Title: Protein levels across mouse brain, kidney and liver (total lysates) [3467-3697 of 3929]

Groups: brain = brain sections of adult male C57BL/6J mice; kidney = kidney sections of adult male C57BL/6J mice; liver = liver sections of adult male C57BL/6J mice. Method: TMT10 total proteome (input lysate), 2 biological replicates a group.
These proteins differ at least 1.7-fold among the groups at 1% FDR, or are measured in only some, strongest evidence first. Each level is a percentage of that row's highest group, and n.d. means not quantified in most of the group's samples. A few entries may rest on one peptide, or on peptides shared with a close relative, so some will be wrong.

- Zfp512 [A0A0J9YTU9]: brain = 100, kidney = 82, liver = 45
- Adss1 [P28650]: brain = 100, kidney = 61, liver = 52
- Paf1 [Q8K2T8]: brain = 48, kidney = 100, liver = 80
- Hagh [G5E8T9]: brain = 48, kidney = 72, liver = 100
- Trmt11 [E9QKG3]: brain = 41, kidney = 60, liver = 100
- Immt [E9PVS5]: brain = 66, kidney = 100, liver = 52
- Xpc [P51612]: brain = 42, kidney = 100, liver = 68
- Orm2 [P07361]: brain = 42, kidney = 89, liver = 100
- Eif2s2 [Q3ULL5]: brain = 48, kidney = 61, liver = 100
- Cyb5b [Q9CQX2]: brain = 50, kidney = 86, liver = 100
- Fhip2a [Q8CDM8]: brain = 86, kidney = 51, liver = 100
- Zfyve1 [Q810J8]: brain = 94, kidney = 52, liver = 100
- Nfs1 [Q9Z1J3]: brain = 51, kidney = 100, liver = 58
- Prmt1 [A0A171KXD3]: brain = 100, kidney = 72, liver = 47
- Tiprl [Q8BH58]: brain = 100, kidney = 50, liver = 56
- G0s2 [Q545U0]: brain = 46, kidney = 100, liver = 53
- Col5a2 [Q3U962]: brain = 39, kidney = 100, liver = 47
- Rnf157 [A2AAN9]: brain = 100, kidney = 40, liver = 70
- Elp2 [Q91WG4]: brain = 85, kidney = 51, liver = 100
- Pigo [A2AG36]: brain = 42, kidney = 100, liver = 62
- Gphn [A0JNY3]: brain = 100, kidney = 49, liver = 64
- Gmps [B2RRH9]: brain = 100, kidney = 51, liver = 76
- Rps6kb1 [Q5SWG2]: brain = 85, kidney = 40, liver = 100
- Lrpprc [Q6PB66]: brain = 52, kidney = 100, liver = 95
- Hnrnph3 [D3YWT1]: brain = 100, kidney = 72, liver = 48
- Gmpr2 [Q99L27]: brain = 84, kidney = 100, liver = 46
- Flad1 [Q8R123]: brain = 51, kidney = 50, liver = 100
- Slc20a2 [Q80UP8]: brain = 100, kidney = 52, liver = 52
- Mcf2l [D3YUF4]: brain = 100, kidney = 55, liver = 47
- Ppp1r11 [A5A4Y9]: brain = 40, kidney = 100, liver = 64
- Lyn [P25911]: brain = 49, kidney = 84, liver = 100
- Trip6 [B2RS30]: brain = 64, kidney = 100, liver = 44
- Ube2m [P61082]: brain = 100, kidney = 52, liver = 50
- Gtpbp4 [Q99ME9]: brain = 50, kidney = 87, liver = 100
- Ubfd1 [A0A0U1RQ55]: brain = 100, kidney = 43, liver = 78
- Uba5 [Q8VE47]: brain = 100, kidney = 51, liver = 55
- Cr1l [Q64735]: brain = 52, kidney = 100, liver = 93
- Arl6 [O88848]: brain = 98, kidney = 100, liver = 46
- Tmem109 [Q3UBX0]: brain = 46, kidney = 100, liver = 61
- Sec61a2 [Q9JLR1]: brain = 100, kidney = 47, liver = 84
- Nae1 [E0CZE0]: brain = 100, kidney = 53, liver = 58
- Gpalpp1 [Q69ZC8]: brain = 51, kidney = 100, liver = 52
- Ctbp2 [P56546]: brain = 100, kidney = 91, liver = 46
- Mtif2 [Q91YJ5]: brain = 53, kidney = 96, liver = 100
- Cnpy3 [Q9DAU1]: brain = 42, kidney = 42, liver = 100
- Slc26a6 [A0A087WS07]: brain = 100, kidney = 69, liver = 40
- Ttyh2 [Q3TH73]: brain = 100, kidney = 51, liver = 93
- Strip1 [Q8C079]: brain = 100, kidney = 56, liver = 49
- Ncln [D3YU17]: brain = 52, kidney = 100, liver = 96
- Rab5a [Q9CQD1]: brain = 100, kidney = 60, liver = 48
- Dnajc9 [Q91WN1]: brain = 100, kidney = 80, liver = 43
- Cherp [G5E8I8]: brain = 52, kidney = 100, liver = 66
- Snx30 [Q8CE50]: brain = 100, kidney = 45, liver = 59
- Pdhx [Q8BKZ9]: brain = 100, kidney = 73, liver = 52
- Naca [P70670]: brain = 52, kidney = 91, liver = 100
- Prep [Q543B9]: brain = 71, kidney = 51, liver = 100
- Pten [O08586]: brain = 100, kidney = 52, liver = 42
- Inpp5b [Q8K337]: brain = 50, kidney = 100, liver = 70
- Eif2s1 [Q6ZWX6]: brain = 54, kidney = 58, liver = 100
- Fahd2a [Q3TC72]: brain = 49, kidney = 100, liver = 56
- Hdac6 [Q9Z2V5]: brain = 68, kidney = 100, liver = 52
- Psmd7 [A1L3B8]: brain = 51, kidney = 49, liver = 100
- Taco1 [Q8K0Z7]: brain = 49, kidney = 100, liver = 70
- Zc3h4 [Q6ZPZ3]: brain = 45, kidney = 100, liver = 52
- Ap3d1 [O54774]: brain = 100, kidney = 47, liver = 47
- Sdc4 [O35988]: brain = 41, kidney = 100, liver = 59
- Cbx5 [Q61686]: brain = 88, kidney = 100, liver = 51
- Myo1e [E9Q634]: brain = 44, kidney = 64, liver = 100
- Tmed4 [Q8R1V4]: brain = 51, kidney = 100, liver = 96
- Pmpca [A2AIW9]: brain = 54, kidney = 100, liver = 87
- Dlat [Q8BMF4]: brain = 100, kidney = 88, liver = 50
- Engase [Q8BX80]: brain = 47, kidney = 69, liver = 100
- Larp1 [Q6ZQ58]: brain = 60, kidney = 54, liver = 100
- Ndufs7 [Q9DC70]: brain = 84, kidney = 100, liver = 53
- Eif3d [O70194]: brain = 49, kidney = 63, liver = 100
- Ctsb [P10605]: brain = 52, kidney = 65, liver = 100
- Snx1 [Q6NZD2]: brain = 75, kidney = 100, liver = 50
- Rab11b [P46638]: brain = 70, kidney = 100, liver = 52
- Ndufs6 [P52503]: brain = 66, kidney = 100, liver = 45
- Csnk2a2 [O54833]: brain = 100, kidney = 50, liver = 61
- Mat2a [Q3THS6]: brain = 68, kidney = 100, liver = 53
- Pik3r4 [Q8VD65]: brain = 100, kidney = 54, liver = 56
- Usp7 [F8VPX1]: brain = 100, kidney = 63, liver = 53
- Adnp [Q9Z103]: brain = 79, kidney = 100, liver = 51
- Noc2l [J3QK52]: brain = 42, kidney = 81, liver = 100
- Patj [Q63ZW7]: brain = 76, kidney = 100, liver = 47
- Mecr [Q9DCS3]: brain = 51, kidney = 100, liver = 90
- Vdac2 [G3UX26]: brain = 100, kidney = 74, liver = 41
- Arl6ip5 [Q8R5J9]: brain = 100, kidney = 46, liver = 71
- Slc27a4 [Q91VE0]: brain = 100, kidney = 53, liver = 54
- Dync1li1 [Q3TWG5]: brain = 100, kidney = 50, liver = 45
- Srsf6 [Q3TWW8]: brain = 52, kidney = 100, liver = 85
- Vamp4 [O70480]: brain = 100, kidney = 45, liver = 98
- Gyg1 [K3W4S6]: brain = 51, kidney = 49, liver = 100
- Metap1 [Q4VAA9]: brain = 53, kidney = 76, liver = 100
- Eif5b [Q05D44]: brain = 47, kidney = 60, liver = 100
- Ube4b [Q9ES00]: brain = 100, kidney = 53, liver = 68
- Bloc1s3 [Q5U5M8]: brain = 41, kidney = 100, liver = 83
- Aatf [Q9JKX4]: brain = 41, kidney = 49, liver = 100
- Usp9x [P70398]: brain = 100, kidney = 54, liver = 65
- Osbpl1a [Q3V156]: brain = 100, kidney = 49, liver = 61
- Pgcka1 [A0A0G2JDR8]: brain = 43, kidney = 57, liver = 100
- Tmem184a [G3X923]: brain = 46, kidney = 100, liver = 55
- Cdc16 [Q3TI84]: brain = 100, kidney = 64, liver = 51
- Stk16 [O88697]: brain = 50, kidney = 72, liver = 100
- Nubpl [Q9CWD8]: brain = 51, kidney = 100, liver = 68
- Gopc [K3W4Q9]: brain = 51, kidney = 100, liver = 87
- Mrps22 [Q9CXW2]: brain = 51, kidney = 100, liver = 97
- Stx2 [Q00262]: brain = 46, kidney = 95, liver = 100
- Oxnad1 [Q8VE38]: brain = 49, kidney = 100, liver = 75
- Pex12 [Q5SWQ8]: brain = 42, kidney = 100, liver = 78
- Nfxl1 [E9Q8I7]: brain = 43, kidney = 56, liver = 100
- Stambp [Q9CQ26]: brain = 100, kidney = 47, liver = 56
- Glrx5 [Q80Y14]: brain = 48, kidney = 95, liver = 100
- Igsf11 [D3Z6S7]: brain = 100, kidney = 62, liver = 43
- Pals2 [Q9JLB0]: brain = 100, kidney = 65, liver = 54
- Ahsa1 [Q8BK64]: brain = 100, kidney = 54, liver = 84
- Dpp9 [Q8BVG4]: brain = 85, kidney = 54, liver = 100
- Galnt11 [Q921L8]: brain = 49, kidney = 100, liver = 56
- Slc44a2 [Q8BY89]: brain = 100, kidney = 75, liver = 54
- Cdk11b [P24788]: brain = 51, kidney = 100, liver = 81
- Ascc3 [E9PZJ8]: brain = 53, kidney = 55, liver = 100
- Agap3 [A0A0G2JDW1]: brain = 100, kidney = 52, liver = 54
- Qsox1 [Q8BND5]: brain = 52, kidney = 100, liver = 96
- Faim [A0A087WRH2]: brain = 100, kidney = 52, liver = 59
- Denr [E9Q0G1]: brain = 100, kidney = 49, liver = 88
- Marchf6 [Q6ZQ89]: brain = 44, kidney = 72, liver = 100
- Ndufa13 [Q9ERS2]: brain = 100, kidney = 99, liver = 55
- Ighg1 [A0A075B5P4]: brain = 46, kidney = 88, liver = 100
- Cox15 [Q8BJ03]: brain = 44, kidney = 100, liver = 59
- Sec16a [E9QAT4]: brain = 52, kidney = 78, liver = 100
- Cops6 [D3Z0F5]: brain = 100, kidney = 51, liver = 53
- Hdhd2 [D3YZI3]: brain = 100, kidney = 50, liver = 46
- Sdha [Q8K2B3]: brain = 43, kidney = 100, liver = 64
- Pank4 [Q80YV4]: brain = 100, kidney = 68, liver = 49
- Lemd2 [Q6DVA0]: brain = 46, kidney = 100, liver = 70
- Vac14 [Q80WQ2]: brain = 100, kidney = 52, liver = 74
- Pabpc4 [A3KFU5]: brain = 55, kidney = 61, liver = 100
- Anp32e [E9PZF5]: brain = 100, kidney = 97, liver = 52
- Ndufa9 [A0A0R3P9C8]: brain = 77, kidney = 100, liver = 51
- Pgd [Q9DCD0]: brain = 54, kidney = 87, liver = 100
- Pank2 [Q7M753]: brain = 48, kidney = 100, liver = 85
- Cul4b [A2A432]: brain = 100, kidney = 53, liver = 62
- Tpm3 [E9Q7Q3]: brain = 44, kidney = 100, liver = 50
- Gpx4 [F7A8H6]: brain = 67, kidney = 100, liver = 51
- Lmtk2 [Q3TYD6]: brain = 57, kidney = 100, liver = 50
- Snrnp70 [Q62376]: brain = 50, kidney = 100, liver = 60
- Brd2 [Q7JJ13]: brain = 48, kidney = 100, liver = 55
- Ddah2 [Q99LD8]: brain = 97, kidney = 100, liver = 49
- Abcd1 [P48410]: brain = 43, kidney = 73, liver = 100
- Armt1 [A6H630]: brain = 100, kidney = 50, liver = 67
- Kiaa2013 [Q91X21]: brain = 47, kidney = 89, liver = 100
- Erbb3 [Q61526]: brain = 46, kidney = 68, liver = 100
- Tbcb [Q9D1E6]: brain = 100, kidney = 49, liver = 53
- Stat5b [P42232]: brain = 55, kidney = 69, liver = 100
- Rrp15 [Q9CYX7]: brain = 48, kidney = 76, liver = 100
- Psma3 [O70435]: brain = 56, kidney = 55, liver = 100
- Snx12 [O70493]: brain = 100, kidney = 76, liver = 49
- Miga1 [Q4QQM5]: brain = 100, kidney = 48, liver = 58
- Vmp1 [Q99KU0]: brain = 53, kidney = 67, liver = 100
- Grsf1 [E9Q179]: brain = 50, kidney = 100, liver = 73
- Cap1 [P40124]: brain = 100, kidney = 65, liver = 54
- Chuk [E9Q605]: brain = 47, kidney = 86, liver = 100
- Rnh1 [Q91VI7]: brain = 53, kidney = 81, liver = 100
- Lmnb2 [P21619]: brain = 100, kidney = 64, liver = 55
- Gng5 [Q3UKC8]: brain = 100, kidney = 48, liver = 61
- Hnrnpa0 [Q9CX86]: brain = 100, kidney = 65, liver = 54
- Dnajb4 [Q9D832]: brain = 86, kidney = 52, liver = 100
- Eif3m [Q99JX4]: brain = 50, kidney = 53, liver = 100
- Abat [P61922]: brain = 100, kidney = 53, liver = 61
- Trappc6b [Q9D289]: brain = 100, kidney = 56, liver = 48
- Lifr [P42703]: brain = 52, kidney = 78, liver = 100
- Tsc2 [Q61037]: brain = 100, kidney = 64, liver = 53
- Rhbdf1 [Q6PIX5]: brain = 53, kidney = 100, liver = 46
- Usp20 [Q8C6M1]: brain = 100, kidney = 68, liver = 47
- Rabl3 [Q9D4V7]: brain = 71, kidney = 52, liver = 100
- Gpi [P06745]: brain = 100, kidney = 57, liver = 54
- Enah [A0A0A6YW06]: brain = 100, kidney = 59, liver = 45
- Gna11 [P21278]: brain = 100, kidney = 78, liver = 52
- Syvn1 [A0A0R4J1R1]: brain = 86, kidney = 49, liver = 100
- Hacd2 [Q9D3B1]: brain = 55, kidney = 91, liver = 100
- Calu [O35887]: brain = 50, kidney = 61, liver = 100
- Hgs [B1ATZ0]: brain = 100, kidney = 54, liver = 49
- Hnrnpr [Q8VHM5]: brain = 100, kidney = 51, liver = 47
- Coq9 [F6SFF5]: brain = 53, kidney = 90, liver = 100
- Gnl3 [Q8CI11]: brain = 51, kidney = 78, liver = 100
- A0A140T8V3 Protein Vdac3-ps1: brain = 100, kidney = 70, liver = 44
- Gabpa [Q00422]: brain = 52, kidney = 100, liver = 65
- Ndufa6 [Q9CQZ5]: brain = 71, kidney = 100, liver = 51
- Cmpk2 [Q3U5Q7]: brain = 71, kidney = 100, liver = 54
- Map4k2 [D3YUH9]: brain = 100, kidney = 45, liver = 51
- Kpnb1 [P70168]: brain = 100, kidney = 55, liver = 73
- Map9 [Q3TRR0]: brain = 100, kidney = 48, liver = 44
- Pgam1 [Q3U7Z6]: brain = 100, kidney = 48, liver = 53
- Fryl [F8VQ05]: brain = 100, kidney = 91, liver = 53
- Pgp [Q8CHP8]: brain = 100, kidney = 56, liver = 55
- Kctd12 [A0A0R4J2B2]: brain = 100, kidney = 87, liver = 46
- Farsa [E9PWY9]: brain = 54, kidney = 69, liver = 100
- Phospho2 [Q9D9M5]: brain = 82, kidney = 45, liver = 100
- Prpf38a [Q4FK66]: brain = 50, kidney = 100, liver = 67
- Scaf11 [E9PZM7]: brain = 47, kidney = 100, liver = 71
- Col4a1 [P02463]: brain = 61, kidney = 100, liver = 46
- FAM120A [Q6A0A9]: brain = 52, kidney = 69, liver = 100
- Atox1 [O08997]: brain = 48, kidney = 100, liver = 79
- Smarcal1 [Q8BJL0]: brain = 100, kidney = 46, liver = 45
- Nfia [B1AUB9]: brain = 48, kidney = 67, liver = 100
- Dync2h1 [Q45VK7]: brain = 81, kidney = 100, liver = 47
- Gys1 [Q9Z1E4]: brain = 74, kidney = 100, liver = 47
- Casp3 [P70677]: brain = 51, kidney = 59, liver = 100
- Rars1 [Q9D0I9]: brain = 55, kidney = 59, liver = 100
- Cwc22 [B1AYU4]: brain = 52, kidney = 90, liver = 100
- Pltp [P55065]: brain = 97, kidney = 48, liver = 100
- Timm17b [Q545H3]: brain = 51, kidney = 100, liver = 84
- Acsl4 [Q9QUJ7]: brain = 62, kidney = 52, liver = 100
- Mtdh [F6ZQL0]: brain = 53, kidney = 65, liver = 100
- Tacc2 [A0A140LIQ6]: brain = 51, kidney = 100, liver = 93
- Esam [Q3U102]: brain = 82, kidney = 100, liver = 48
- Ndufa5 [Q9CPP6]: brain = 73, kidney = 100, liver = 53
- Ift172 [Q6VH22]: brain = 100, kidney = 84, liver = 45
- Ptpn9 [O35239]: brain = 100, kidney = 57, liver = 57
- Eipr1 [Q8K0G5]: brain = 100, kidney = 66, liver = 52
- Anxa3 [O35639]: brain = 60, kidney = 100, liver = 56
- Exosc9 [Q9JHI7]: brain = 48, kidney = 52, liver = 100
- Ralbp1 [Q62172]: brain = 100, kidney = 76, liver = 47
- Pik3c3 [Q6PF93]: brain = 100, kidney = 54, liver = 64
- Tmed9 [Q6PDC2]: brain = 48, kidney = 60, liver = 100
- Zmpste24 [B9EHY2]: brain = 54, kidney = 93, liver = 100
- Atl2 [Q6PA06]: brain = 67, kidney = 54, liver = 100
- Mospd2 [B1AU74]: brain = 52, kidney = 73, liver = 100
- Umps [P13439]: brain = 51, kidney = 66, liver = 100
- Atp13a1 [Q9EPE9]: brain = 53, kidney = 72, liver = 100